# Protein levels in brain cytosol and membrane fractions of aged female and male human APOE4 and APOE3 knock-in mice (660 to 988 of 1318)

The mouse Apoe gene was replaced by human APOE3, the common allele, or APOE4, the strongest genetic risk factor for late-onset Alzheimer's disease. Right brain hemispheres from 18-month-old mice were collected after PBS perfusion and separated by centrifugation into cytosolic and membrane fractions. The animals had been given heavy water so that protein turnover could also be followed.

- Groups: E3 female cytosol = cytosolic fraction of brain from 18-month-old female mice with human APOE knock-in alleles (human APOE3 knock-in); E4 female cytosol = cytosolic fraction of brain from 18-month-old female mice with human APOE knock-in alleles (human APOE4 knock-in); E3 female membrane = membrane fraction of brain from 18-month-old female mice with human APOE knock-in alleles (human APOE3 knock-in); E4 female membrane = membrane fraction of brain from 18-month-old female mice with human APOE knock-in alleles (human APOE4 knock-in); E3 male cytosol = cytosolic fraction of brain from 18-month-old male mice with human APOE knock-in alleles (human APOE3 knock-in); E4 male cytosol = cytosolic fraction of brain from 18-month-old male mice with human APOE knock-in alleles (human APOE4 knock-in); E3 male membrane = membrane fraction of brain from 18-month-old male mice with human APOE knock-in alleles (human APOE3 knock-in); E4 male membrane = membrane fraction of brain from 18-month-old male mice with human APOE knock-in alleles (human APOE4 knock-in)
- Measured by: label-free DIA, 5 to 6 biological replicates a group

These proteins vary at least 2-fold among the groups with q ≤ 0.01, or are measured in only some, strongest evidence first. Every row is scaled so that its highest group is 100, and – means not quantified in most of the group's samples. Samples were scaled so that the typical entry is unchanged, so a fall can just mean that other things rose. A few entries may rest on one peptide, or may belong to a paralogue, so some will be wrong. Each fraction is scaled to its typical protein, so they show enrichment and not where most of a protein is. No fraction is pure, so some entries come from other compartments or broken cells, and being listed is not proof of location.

gene,protein_name,E3 female cytosol,E4 female cytosol,E3 female membrane,E4 female membrane,E3 male cytosol,E4 male cytosol,E3 male membrane,E4 male membrane
Sec22b,Vesicle-trafficking protein SEC22b,44,50,100,97,24,27,61,58
Pcp4,Calmodulin regulator protein PCP4,100,40,14,13,63,89,32,27
Ppp3ca,Protein phosphatase 3 catalytic subunit alpha,94,88,40,40,98,100,38,40
Cops4,COP9 signalosome complex subunit 4,100,80,28,28,70,79,30,31
Tpp2,Tripeptidyl-peptidase 2,80,100,19,17,62,63,21,21
Ptbp2,Polypyrimidine tract-binding protein 2,47,50,100,96,33,34,89,86
Brsk2,Serine/threonine-protein kinase BRSK2,100,98,26,31,36,34,26,26
Dnm1l,Dynamin-1-like protein,90,85,44,42,100,89,34,34
Eif4h,Eukaryotic translation initiation factor 4H,67,65,22,22,62,100,68,81
Rpl12,Large ribosomal subunit protein uL11,100,91,16,15,49,52,16,16
Avl9,Late secretory pathway protein AVL9 homolog,51,56,14,14,99,100,41,42
Naga,Alpha-N-acetylgalactosaminidase,45,35,14,13,100,87,37,34
Lxn,Latexin,40,34,14,15,100,100,17,18
Mthfd1,"C-1-tetrahydrofolate synthase, cytoplasmic",99,83,26,28,100,95,32,32
Atp1b2,Sodium/potassium-transporting ATPase subunit beta-2,14,27,83,83,20,21,93,100
Rps10,Small ribosomal subunit protein eS10,100,95,65,67,77,74,27,26
Ncs1,Neuronal calcium sensor 1,31,34,85,91,37,38,100,92
Mgll,Monoglyceride lipase,42,42,97,100,28,26,78,75
Tsnax,Translin-associated protein X,100,75,23,23,93,95,18,18
Prrc2c,Protein PRRC2C,66,70,19,18,100,82,75,68
Ptprn2,Receptor-type tyrosine-protein phosphatase N2,54,53,100,96,18,18,89,89
Efhd2,EF-hand domain-containing protein D2,100,82,24,27,71,78,59,62
Nadk2,"NAD kinase 2, mitochondrial",100,95,77,76,52,49,29,31
Rps7,Small ribosomal subunit protein eS7,95,100,74,68,90,91,35,34
Marcks,Myristoylated alanine-rich C-kinase substrate,25,27,46,51,20,43,100,88
Slc32a1,Vesicular inhibitory amino acid transporter,45,60,26,29,18,15,93,100
Dlg1,Disks large homolog 1,59,53,78,73,39,35,100,98
Lamp1,Lysosome-associated membrane glycoprotein 1,26,33,66,68,32,29,100,98
Napg,Gamma-soluble NSF attachment protein,71,79,100,100,34,33,64,64
Hepacam,Hepatic and glial cell adhesion molecule,21,31,73,70,19,17,92,100
Pdap1,28 kDa heat- and acid-stable phosphoprotein,100,99,22,20,73,95,41,35
Ppa2,"Inorganic pyrophosphatase 2, mitochondrial",69,66,37,38,98,100,47,45
Hspa9,"Stress-70 protein, mitochondrial",37,42,100,96,45,40,91,93
Rps9,Small ribosomal subunit protein uS4,80,88,38,42,100,95,33,33
Rph3a,Rabphilin-3A,27,28,76,76,37,41,97,100
Ipo7,Importin-7,100,87,33,36,93,82,36,35
Prkcb,Protein kinase C beta type,30,32,75,72,98,100,63,66
Psmd5,26S proteasome non-ATPase regulatory subunit 5,100,100,34,36,91,90,29,27
Ppp1r1b,Protein phosphatase 1 regulatory subunit 1B,74,58,17,16,76,100,23,24
Map6d1,MAP6 domain-containing protein 1,49,43,28,24,39,39,97,100
Pea15,Astrocytic phosphoprotein PEA-15,100,65,27,28,38,40,17,17
Tmem33,Transmembrane protein 33,64,68,90,87,30,29,100,98
Slc27a4,Long-chain fatty acid transport protein 4,56,82,98,100,26,29,85,89
Arpc5,Actin-related protein 2/3 complex subunit 5,70,63,29,29,100,98,37,38
Endod1,Endonuclease domain-containing 1 protein,34,39,77,72,48,46,98,100
Idh3g,"Isocitrate dehydrogenase [NAD] subunit gamma 1, mitochondrial",31,31,61,54,32,26,99,100
Fasn,Fatty acid synthase,100,84,46,46,80,76,35,36
Rps16,Small ribosomal subunit protein uS9,75,87,47,45,97,100,34,36
Arfgef3,Brefeldin A-inhibited guanine nucleotide-exchange protein 3,33,29,100,99,32,34,53,53
Psmd1,26S proteasome non-ATPase regulatory subunit 1,86,82,45,45,95,100,31,34
Dst,Dystonin,18,21,100,98,15,16,35,36
Hsd17b4,Peroxisomal multifunctional enzyme type 2,36,48,100,99,28,25,70,72
Hdgf,Hepatoma-derived growth factor,46,40,25,26,95,100,21,20
Cpne5,Copine-5,24,24,94,100,56,55,57,64
Cyp46a1,Cholesterol 24-hydroxylase,38,46,100,99,33,34,64,64
Mink1,Misshapen-like kinase 1,44,100,11,10,8,7,21,21
Cask,Peripheral plasma membrane protein CASK,41,40,98,94,100,98,93,96
Golt1b,Vesicle transport protein GOT1B,64,77,97,100,31,24,44,40
Trio,Triple functional domain protein,12,4,95,100,10,10,33,33
Ddx17,Probable ATP-dependent RNA helicase DDX17,22,24,62,61,22,27,100,95
Nudt21,Cleavage and polyadenylation specificity factor subunit 5,35,40,92,90,25,26,100,85
Pfdn2,Prefoldin subunit 2,100,89,32,32,85,87,36,40
Grk2,Beta-adrenergic receptor kinase 1,100,96,58,63,36,34,41,40
Atl1,Atlastin-1,37,38,99,100,32,33,73,73
Phkb,Phosphorylase b kinase regulatory subunit beta,83,100,17,20,52,50,22,18
Smap1,Stromal membrane-associated protein 1,83,75,34,32,100,88,38,42
Syngr1,Synaptogyrin-1,35,40,77,74,16,17,100,98
Phgdh,D-3-phosphoglycerate dehydrogenase,100,88,37,38,83,74,39,40
Rps15,Small ribosomal subunit protein uS19,83,98,30,31,100,83,26,25
Pip5k1c,Phosphatidylinositol 4-phosphate 5-kinase type-1 gamma,87,79,35,36,100,97,68,67
Psmd8,26S proteasome non-ATPase regulatory subunit 8,100,92,31,33,74,68,32,32
Adss1,Adenylosuccinate synthetase isozyme 1,100,81,13,17,57,57,34,32
Abhd12,Lysophosphatidylserine lipase ABHD12,28,36,73,72,45,46,99,100
Sv2a,Synaptic vesicle glycoprotein 2A,25,24,67,69,33,38,100,100
Pcyox1,Prenylcysteine oxidase 1,27,32,68,63,25,24,98,100
Pura,Transcriptional activator protein Pur-alpha,79,100,32,33,50,50,33,32
Them4,Acyl-coenzyme A thioesterase THEM4,36,33,52,53,100,86,77,84
Pspc1,Paraspeckle component 1,30,38,72,67,43,50,100,95
Dbn1,Drebrin,38,39,78,75,31,41,100,99
Atp6ap2,Renin receptor,36,38,70,83,37,28,100,98
Katnb1,Katanin p80 WD40 repeat-containing subunit B1,92,100,38,30,65,67,21,23
Cplx1,Complexin-1,100,63,8,10,34,65,38,43
Tmx2,Thioredoxin-related transmembrane protein 2,50,54,100,100,30,30,64,64
Ywhab,14-3-3 protein beta/alpha,100,68,19,18,66,74,29,32
Cpt1c,Palmitoyl thioesterase CPT1C,45,56,100,100,25,30,82,78
Etf1,Eukaryotic peptide chain release factor subunit 1,100,99,68,72,73,73,39,37
Sort1,Sortilin,15,20,73,69,52,50,94,100
Brsk1,Serine/threonine-protein kinase BRSK1,25,26,33,35,100,99,48,49
Dnm2,Dynamin-2,100,75,81,92,20,19,73,77
Agpat1,1-acyl-sn-glycerol-3-phosphate acyltransferase alpha,49,59,93,86,28,29,87,100
Lrrc59,Leucine-rich repeat-containing protein 59,37,51,100,96,22,24,43,41
Hnrnpul2,Heterogeneous nuclear ribonucleoprotein U-like protein 2,18,29,84,89,43,45,99,100
Ppp1ca,Serine/threonine-protein phosphatase PP1-alpha catalytic subunit,97,98,100,98,44,41,55,59
Tf,Serotransferrin,60,60,24,23,100,84,34,33
Prune1,Exopolyphosphatase PRUNE1,79,75,100,96,87,90,27,26
Atp6v0a1,V-type proton ATPase 116 kDa subunit a 1,33,34,82,78,32,32,96,100
Rps4x,Small ribosomal subunit protein eS4,63,73,40,38,97,100,38,37
Nceh1,Neutral cholesterol ester hydrolase 1,40,52,100,100,34,34,81,82
Actr3b,Actin-related protein 3B,100,96,26,29,85,86,64,67
Eif2s1,Eukaryotic translation initiation factor 2 subunit 1,85,90,34,33,94,100,43,39
Rtcb,RNA-splicing ligase RtcB homolog,73,82,44,42,100,96,32,32
Idh2,"Isocitrate dehydrogenase [NADP], mitochondrial",50,33,33,35,98,100,21,22
Gpx1,Glutathione peroxidase 1,72,64,41,39,100,88,42,38
Acad8,"Isobutyryl-CoA dehydrogenase, mitochondrial",32,31,32,34,63,58,100,98
Eci1,"Enoyl-CoA delta isomerase 1, mitochondrial",100,92,61,60,83,86,37,35
Myo6,Unconventional myosin-VI,48,51,100,99,36,38,95,96
Vapa,Vesicle-associated membrane protein-associated protein A,32,35,61,57,40,42,91,100
Ctsd,Cathepsin D,74,100,30,29,80,79,31,30
Pitpnm2,Membrane-associated phosphatidylinositol transfer protein 2,49,46,87,89,30,34,98,100
Tmed10,Transmembrane emp24 domain-containing protein 10,44,61,100,88,28,31,64,62
Ubqln4,Ubiquilin-4,100,95,30,32,80,85,20,18
Rpl11,Large ribosomal subunit protein uL5,69,87,53,52,100,92,40,40
Ppt1,Palmitoyl-protein thioesterase 1,35,33,100,97,82,81,88,87
Ank1,Ankyrin-1,65,78,100,96,20,26,73,72
Rac1,Ras-related C3 botulinum toxin substrate 1,41,39,80,80,59,60,93,100
Hspa4,Heat shock 70 kDa protein 4,100,92,42,44,83,84,32,34
Reep2,Receptor expression-enhancing protein 2,61,62,100,89,17,22,51,57
Nbea,Neurobeachin,53,62,29,30,100,95,26,26
Rps14,Small ribosomal subunit protein uS11,64,69,43,38,89,100,37,39
Scamp1,Secretory carrier-associated membrane protein 1,33,36,65,63,42,44,100,100
S100a1,Protein S100-A1,100,94,44,47,44,56,25,25
Gsk3a,Glycogen synthase kinase-3 alpha,88,83,36,37,100,93,57,57
Tppp3,Tubulin polymerization-promoting protein family member 3,78,92,29,34,100,99,47,50
Rpl23a,Large ribosomal subunit protein uL23,52,63,35,33,87,100,39,38
Elavl1,ELAV-like protein 1,26,37,87,87,42,43,98,100
Kcnj10,ATP-sensitive inward rectifier potassium channel 10,19,26,99,100,18,17,88,96
Nrxn3,Neurexin-3,34,69,100,94,11,10,44,47
Epn1,Epsin-1,92,66,27,27,94,100,35,35
Psmc1,26S proteasome regulatory subunit 4,87,89,19,20,90,100,23,24
Sdc3,Syndecan-3,21,26,92,81,39,40,100,92
Diras2,GTP-binding protein Di-Ras2,80,75,37,36,87,100,38,38
Vars1,Valine--tRNA ligase,60,100,16,17,73,80,28,26
Scfd1,Sec1 family domain-containing protein 1,41,45,100,100,30,30,67,70
Rps20,Small ribosomal subunit protein uS10,77,99,40,41,84,100,31,30
Dlg2,Disks large homolog 2,36,37,97,95,60,63,96,100
Rpl15,Large ribosomal subunit protein eL15,40,51,24,23,100,87,43,46
Wasl,Actin nucleation-promoting factor WASL,83,79,38,34,100,97,42,48
C1qa,Complement C1q subcomponent subunit A,81,100,87,83,39,42,29,32
Flot2,Flotillin-2,14,18,100,99,16,15,47,48
Gprin1,G protein-regulated inducer of neurite outgrowth 1,32,37,75,74,32,33,99,100
G6pdx,Glucose-6-phosphate 1-dehydrogenase X,92,80,31,33,100,89,42,42
Tom1l2,TOM1-like protein 2,66,64,47,46,100,99,42,40
Prxl2a,Peroxiredoxin-like 2A,41,51,99,100,32,33,81,79
Rab3b,Ras-related protein Rab-3B,42,42,88,96,42,51,93,100
Ap1s1,AP-1 complex subunit sigma-1A,100,88,24,28,76,98,75,74
Rab5a,Ras-related protein Rab-5A,24,19,25,26,49,49,100,100
Fyn,Tyrosine-protein kinase Fyn,26,51,100,89,12,11,55,58
Iars2,"Isoleucine--tRNA ligase, mitochondrial",45,57,100,99,34,33,95,97
Bsn,Protein bassoon,21,21,75,72,26,28,95,100
Apmap,Adipocyte plasma membrane-associated protein,15,20,99,100,13,14,34,35
Hexb,Beta-hexosaminidase subunit beta,53,59,33,33,100,97,65,66
Ube2o,(E3-independent) E2 ubiquitin-conjugating enzyme UBE2O,29,29,11,12,100,93,20,21
Mlf2,Myeloid leukemia factor 2,34,37,70,66,55,66,100,99
Mboat7,Membrane-bound acylglycerophosphatidylinositol O-acyltransferase MBOAT7,58,73,100,93,30,33,50,51
Ckap4,Cytoskeleton-associated protein 4,22,29,100,94,42,41,55,54
Acat1,"Acetyl-CoA acetyltransferase, mitochondrial",45,49,100,92,42,40,70,70
Kif3b,Kinesin-like protein KIF3B,71,100,8,11,30,46,17,17
Htra2,"Serine protease HTRA2, mitochondrial",44,47,95,93,35,41,100,97
Gnb1,Guanine nucleotide-binding protein G(I)/G(S)/G(T) subunit beta-1,17,24,44,40,10,9,72,100
Nif3l1,NIF3-like protein 1,64,57,31,31,100,89,26,25
Hadh,"Hydroxyacyl-coenzyme A dehydrogenase, mitochondrial",100,92,61,62,50,41,32,31
Tpt1,Translationally-controlled tumor protein,100,95,18,19,72,86,30,29
Nedd4l,E3 ubiquitin-protein ligase NEDD4-like,39,40,82,80,100,98,87,86
Septin6,Septin-6,77,72,73,74,36,32,92,100
Arf3,ADP-ribosylation factor 3,84,100,26,27,80,80,21,22
Tsfm,"Elongation factor Ts, mitochondrial",61,67,95,100,25,32,78,75
Tubb6,Tubulin beta-6 chain,38,100,8,8,15,15,76,77
Vsnl1,Visinin-like protein 1,37,43,93,100,92,92,54,51
Cpne1,Copine-1,31,33,39,38,100,91,31,27
Tln2,Talin-2,87,85,100,100,50,48,38,39
Rpl13,Large ribosomal subunit protein eL13,66,71,43,42,99,100,56,58
Oxr1,Oxidation resistance protein 1,81,78,30,32,100,95,36,39
Ddx6,Probable ATP-dependent RNA helicase DDX6,100,100,66,67,63,67,40,40
Dbt,"Lipoamide acyltransferase component of branched-chain alpha-keto acid dehydrogenase complex, mitochondrial",30,38,100,97,31,29,58,54
Ap3s1,AP-3 complex subunit sigma-1,77,100,24,24,70,64,48,45
Fau,Ubiquitin-like FUBI-ribosomal protein eS30 fusion protein,66,100,32,36,86,84,28,26
Cul3,Cullin-3,100,96,41,42,86,79,41,40
Atp6v0c,V-type proton ATPase 16 kDa proteolipid subunit c,22,21,65,63,33,32,100,99
Pdia6,Protein disulfide-isomerase A6,89,93,100,95,46,50,44,43
Rps24,Small ribosomal subunit protein eS24,42,47,31,32,100,97,30,30
Ppp3cb,Serine/threonine-protein phosphatase 2B catalytic subunit beta isoform,78,75,38,36,93,100,40,41
Hapln1,Hyaluronan and proteoglycan link protein 1,56,74,26,25,100,92,53,58
Grb2,Growth factor receptor-bound protein 2,71,73,32,32,97,100,51,55
Coasy,Bifunctional coenzyme A synthase,80,73,42,45,100,84,40,41
Cryab,Alpha-crystallin B chain,45,38,81,73,48,44,100,98
Rps15a,Small ribosomal subunit protein uS8,64,100,23,25,60,60,27,26
Dpysl4,Dihydropyrimidinase-related protein 4,42,36,60,58,37,36,87,100
Atp6ap1,V-type proton ATPase subunit S1,24,26,28,29,25,25,100,97
Rpl21,Large ribosomal subunit protein eL21,61,59,31,32,98,100,33,35
Fam98b,Protein FAM98B,98,100,61,63,80,85,38,37
Padi2,Protein-arginine deiminase type-2,49,47,100,97,40,40,68,66
Copg1,Coatomer subunit gamma-1,100,65,21,22,21,21,18,20
Gad1,Glutamate decarboxylase 1,100,98,58,58,62,64,38,39
Cap1,Adenylyl cyclase-associated protein 1,96,100,41,41,54,55,33,36
Dnajc5,DnaJ homolog subfamily C member 5,30,36,76,81,37,30,89,100
Pdcd6,Programmed cell death protein 6,39,41,91,85,100,94,42,44
Atp6v0d1,V-type proton ATPase subunit d 1,38,34,91,90,35,33,90,100
Cyfip1,Cytoplasmic FMR1-interacting protein 1,49,56,98,100,39,38,50,50
Rps8,Small ribosomal subunit protein eS8,62,64,46,45,96,100,41,42
Stx16,Syntaxin-16,67,69,99,100,35,35,93,84
Eif3i,Eukaryotic translation initiation factor 3 subunit I,61,59,44,41,100,88,30,33
Rufy3,Protein RUFY3,100,100,59,59,58,68,33,34
Kif1a,Kinesin-like protein KIF1A,87,79,29,33,100,96,42,41
Pex5l,PEX5-related protein,41,47,91,95,38,39,100,97
Capzb,F-actin-capping protein subunit beta,35,36,52,50,49,50,89,100
RTRAF,"RNA transcription, translation and transport factor protein",100,69,94,92,26,36,43,41
Dync1li1,Cytoplasmic dynein 1 light intermediate chain 1,100,98,46,47,70,76,50,49
Naxe,NAD(P)H-hydrate epimerase,45,42,31,32,100,97,32,32
Tsc1,Hamartin,97,89,100,99,33,42,52,46
Rims3,Regulating synaptic membrane exocytosis protein 3,84,78,100,90,38,35,77,78
Parva,Alpha-parvin,60,57,69,78,84,100,32,32
Rpl27a,Large ribosomal subunit protein uL15,72,88,49,44,94,100,40,38
Hnrnpdl,Heterogeneous nuclear ribonucleoprotein D-like,18,33,74,75,43,41,100,97
Ncln,BOS complex subunit NCLN,46,77,100,99,23,22,89,83
Eif3l,Eukaryotic translation initiation factor 3 subunit L,100,80,31,30,85,83,35,33
Rbm14,RNA-binding protein 14,27,34,100,99,47,45,94,93
Hdhd3,Haloacid dehalogenase-like hydrolase domain-containing protein 3,81,82,95,100,42,37,48,49
Scamp5,Secretory carrier-associated membrane protein 5,50,53,98,95,35,32,100,100
Cct3,T-complex protein 1 subunit gamma,100,97,59,59,66,60,45,45
Gucy1b1,Guanylate cyclase soluble subunit beta-1,79,100,35,36,31,29,28,29
Nefh,Neurofilament heavy polypeptide,22,27,100,95,21,20,68,64
Ipo5,Importin-5,61,52,35,36,100,92,37,39
Mpp1,55 kDa erythrocyte membrane protein,93,100,41,43,79,71,38,38
Tomm34,Mitochondrial import receptor subunit TOM34,100,97,71,64,71,71,36,37
Map2,Microtubule-associated protein 2,74,75,46,42,89,100,42,40
Actr3,Actin-related protein 3,100,96,38,37,70,69,58,62
Pacs2,Phosphofurin acidic cluster sorting protein 2,100,97,43,45,94,86,72,74
Fus,RNA-binding protein FUS,26,31,93,87,42,66,91,100
Gls,"Glutaminase kidney isoform, mitochondrial",35,33,80,74,67,64,98,100
Arpc1a,Actin-related protein 2/3 complex subunit 1A,100,90,44,45,99,91,47,51
Echdc1,Ethylmalonyl-CoA decarboxylase,74,71,18,20,100,87,17,16
C2cd2l,Phospholipid transfer protein C2CD2L,37,36,100,98,74,69,63,68
Cfl2,Cofilin-2,66,67,26,24,98,100,32,33
Hnrnph2,Heterogeneous nuclear ribonucleoprotein H2,34,44,100,98,41,39,94,94
Rtn4,Reticulon-4,48,48,68,67,75,75,99,100
Sh3bgrl3,SH3 domain-binding glutamic acid-rich-like protein 3,100,82,31,32,54,57,48,45
Canx,Calnexin,41,49,83,82,34,48,100,97
Sub1,Activated RNA polymerase II transcriptional coactivator p15,86,71,24,24,82,100,48,37
Eef1d,Elongation factor 1-delta,72,73,28,29,44,42,99,100
Atg2b,Autophagy-related protein 2 homolog B,78,97,73,100,94,84,25,25
Hibch,"3-hydroxyisobutyryl-CoA hydrolase, mitochondrial",94,91,100,97,64,62,44,44
Tprg1l,Tumor protein p63-regulated gene 1-like protein,76,67,100,98,36,52,89,90
Rpl14,Large ribosomal subunit protein eL14,91,100,51,57,66,70,41,41
Hsp90ab1,Heat shock protein HSP 90-beta,100,88,30,29,84,76,38,39
Rps13,Small ribosomal subunit protein uS15,100,90,65,59,78,84,30,28
Vps13c,Intermembrane lipid transfer protein VPS13C,39,41,95,100,33,32,42,40
Arhgef2,Rho guanine nucleotide exchange factor 2,38,39,100,93,48,49,84,88
Prkar1a,cAMP-dependent protein kinase type I-alpha regulatory subunit,37,42,100,92,44,49,79,77
Septin3,Neuronal-specific septin-3,98,100,93,96,42,38,96,97
Acly,ATP-citrate synthase,80,74,42,43,100,95,33,33
Rab18,Ras-related protein Rab-18,48,53,91,90,51,49,96,100
Madd,MAP kinase-activating death domain protein,100,87,39,37,65,66,60,63
Ppia,Peptidyl-prolyl cis-trans isomerase A,73,74,40,38,92,100,54,59
Lonp1,"Lon protease homolog, mitochondrial",42,43,79,81,65,64,100,94
Mcts1,Malignant T-cell-amplified sequence 1,71,61,31,31,100,93,50,48
Hspa8,Heat shock cognate 71 kDa protein,100,97,66,63,58,57,46,48
RtcA,RNA 3'-terminal phosphate cyclase,77,75,72,79,100,92,39,41
Eci2,Enoyl-CoA delta isomerase 2,41,46,68,74,54,51,100,99
Cdc42,Cell division control protein 42 homolog,50,49,76,69,42,37,88,100
Camk2d,Calcium/calmodulin-dependent protein kinase type II subunit delta,33,39,39,38,24,25,97,100
Clip1,CAP-Gly domain-containing linker protein 1,43,34,22,23,100,93,36,34
Ppp2r2a,Serine/threonine-protein phosphatase 2A 55 kDa regulatory subunit B alpha isoform,88,88,47,47,90,100,49,50
Atp6v1h,V-type proton ATPase subunit H,83,80,93,100,45,42,56,57
Hnrnpd,Heterogeneous nuclear ribonucleoprotein D0,38,43,81,82,62,59,96,100
Rpl13a,Large ribosomal subunit protein uL13,70,87,43,47,98,100,62,66
Cnrip1,CB1 cannabinoid receptor-interacting protein 1,100,92,59,57,44,47,38,39
Nsf,Vesicle-fusing ATPase,54,56,100,94,41,45,86,84
Relch,RAB11-binding protein RELCH,99,100,60,65,68,64,42,44
Kpna4,Importin subunit alpha-3,100,81,34,30,39,49,35,36
Lnpk,Endoplasmic reticulum junction formation protein lunapark,38,47,80,84,48,46,100,98
Pitpnm1,Membrane-associated phosphatidylinositol transfer protein 1,39,47,59,58,41,41,100,93
Atp8a1,Phospholipid-transporting ATPase IA,42,44,88,92,36,34,100,94
Napa,Alpha-soluble NSF attachment protein,36,25,61,60,14,16,92,100
Srgap3,SLIT-ROBO Rho GTPase-activating protein 3,40,42,98,100,25,29,65,64
Rbm3,RNA-binding protein 3,35,30,59,54,87,82,100,96
Bag6,Large proline-rich protein BAG6,100,99,75,73,77,71,43,40
Pacsin1,Protein kinase C and casein kinase substrate in neurons protein 1,81,83,47,45,54,59,97,100
Ddx5,Probable ATP-dependent RNA helicase DDX5,34,33,76,75,50,45,100,97
Cadm3,Cell adhesion molecule 3,7,13,100,96,11,9,52,55
Ppp2r5e,Serine/threonine-protein phosphatase 2A 56 kDa regulatory subunit epsilon isoform,100,92,75,74,46,45,46,47
Rps28,Small ribosomal subunit protein eS28,87,100,66,57,26,52,26,26
Agfg2,Arf-GAP domain and FG repeat-containing protein 2,64,60,28,29,100,99,36,40
Dync1i1,Cytoplasmic dynein 1 intermediate chain 1,49,49,41,39,87,100,47,47
Rhoa,Transforming protein RhoA,36,14,60,56,68,68,86,100
Tmx4,Thioredoxin-related transmembrane protein 4,39,43,67,59,47,53,100,100
Myl6,Myosin light polypeptide 6,51,47,100,88,41,48,92,97
Ehd1,EH domain-containing protein 1,24,27,96,100,30,32,19,19
Vcl,Vinculin,100,93,68,74,70,65,37,38
Itsn1,Intersectin-1,30,30,63,63,33,30,99,100
Ipo9,Importin-9,100,93,45,43,68,65,30,32
Tfrc,Transferrin receptor protein 1,29,29,100,93,41,41,70,67
Git1,ARF GTPase-activating protein GIT1,31,31,45,43,35,36,98,100
S100b,Protein S100-B,100,73,42,55,41,50,22,17
Prps1,Ribose-phosphate pyrophosphokinase 1,90,85,32,34,100,87,49,54
Vat1,Synaptic vesicle membrane protein VAT-1 homolog,42,42,49,54,41,37,98,100
Pin1,Peptidyl-prolyl cis-trans isomerase NIMA-interacting 1,77,63,66,67,100,92,40,41
Vapb,Vesicle-associated membrane protein-associated protein B,44,47,80,80,48,54,93,100
Arhgap32,Rho GTPase-activating protein 32,58,44,90,89,32,35,97,100
Clasp2,CLIP-associating protein 2,45,50,96,100,30,29,50,48
Pck2,"Phosphoenolpyruvate carboxykinase [GTP], mitochondrial",56,55,100,96,47,48,56,58
Cdipt,CDP-diacylglycerol--inositol 3-phosphatidyltransferase,54,57,97,94,49,39,100,92
Rptor,Regulatory-associated protein of mTOR,89,77,99,100,77,79,43,42
Calr,Calreticulin,52,54,37,37,80,100,58,53
Cst3,Cystatin-C,58,50,24,28,91,100,33,33
Ermn,Ermin,38,37,68,68,40,47,100,94
Cyth2,Cytohesin-2,81,89,100,95,32,29,71,68
Coro2b,Coronin-2B,33,37,57,56,30,29,92,100
Ddx1,ATP-dependent RNA helicase DDX1,87,100,56,56,50,45,38,38
Armc6,Armadillo repeat-containing protein 6,100,57,66,58,81,77,26,26
Bcat1,"Branched-chain-amino-acid aminotransferase, cytosolic",89,81,43,45,98,100,44,46
Cdc37,Hsp90 co-chaperone Cdc37,64,66,28,30,84,100,48,48
Hnrnpu,Heterogeneous nuclear ribonucleoprotein U,36,48,97,95,72,69,100,99
Tsn,Translin,96,72,99,100,85,76,43,40
Kif2a,Kinesin-like protein KIF2A,66,65,98,100,30,34,74,69
Psma4,Proteasome subunit alpha type-4,86,80,24,24,100,99,65,72
Acot11,Acyl-coenzyme A thioesterase 11,58,51,89,100,28,28,58,47
Camkk1,Calcium/calmodulin-dependent protein kinase kinase 1,82,75,45,44,96,100,36,38
Rtn3,Reticulon-3,42,34,80,78,62,68,100,99
Sh3gl2,Endophilin-A1,83,83,45,48,89,91,97,100
G3bp2,Ras GTPase-activating protein-binding protein 2,17,17,17,19,89,100,27,26
Mapt,Microtubule-associated protein tau,80,82,49,45,100,100,79,85
Snrpd1,Small nuclear ribonucleoprotein Sm D1,45,59,60,61,29,28,95,100
Ilf3,Interleukin enhancer-binding factor 3,30,32,44,44,36,34,100,93
Caskin1,Caskin-1,39,48,98,100,44,51,99,94
Rps19,Small ribosomal subunit protein eS19,86,100,23,26,79,87,34,29
Trp53i11,Tumor protein p53-inducible protein 11,23,33,78,78,52,52,88,100
Fgf12,Fibroblast growth factor 12,71,100,29,27,58,52,93,86
Rpl27,Large ribosomal subunit protein eL27,74,80,50,48,87,100,66,64
Prkar1b,cAMP-dependent protein kinase type I-beta regulatory subunit,39,42,92,100,32,30,57,55